**Cecal content metabolites (CE-TOFMS, positive mode) in mice housed at 4, 22 or 36 °C**

Mice were kept for a week at a cold (4 °C), standard room (22 °C) or high (36 °C) ambient temperature. Their cecal contents were then collected and analysed for small polar cationic metabolites by capillary electrophoresis time-of-flight mass spectrometry. The cecum holds most of the mouse gut microbiota, so these metabolites reflect diet, host secretions and bacterial metabolism together. Heat exposure raises the body temperature of mice, and cold exposure sharply increases their food intake to fuel heat production.

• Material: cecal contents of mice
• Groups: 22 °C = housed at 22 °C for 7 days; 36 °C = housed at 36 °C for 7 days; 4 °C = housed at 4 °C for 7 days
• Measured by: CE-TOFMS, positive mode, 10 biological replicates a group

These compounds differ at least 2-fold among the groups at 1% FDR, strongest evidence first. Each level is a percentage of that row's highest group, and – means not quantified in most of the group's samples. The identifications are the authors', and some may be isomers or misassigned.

Thiamine: 22 °C = 100, 36 °C = 11, 4 °C = 42; Homoserine: 22 °C = 61, 36 °C = 34, 4 °C = 100; beta-Alanyl-lysine: 22 °C = 52, 36 °C = 30, 4 °C = 100; Putrescine: 22 °C = 50, 36 °C = 100, 4 °C = 19; N-Acetylputrescine: 22 °C = 51, 36 °C = 100, 4 °C = 20; SDMA: 22 °C = 43, 36 °C = 38, 4 °C = 100; Glutamine: 22 °C = 82, 36 °C = 50, 4 °C = 100; Taurine: 22 °C = 62, 36 °C = 100, 4 °C = 36; Ornithine: 22 °C = 86, 36 °C = 100, 4 °C = 49; Phosphorylcholine: 22 °C = 93, 36 °C = 49, 4 °C = 100.

Putrescine and its acetylated form, N-acetylputrescine, are both highest in heat-exposed mice and lowest in cold-exposed mice, a pattern consistent with a shift in microbial polyamine metabolism. Taurine, which gut bacteria release when they deconjugate taurine-linked bile acids, also peaks at 36 °C. Thiamine drops steeply at 36 °C compared with 22 °C.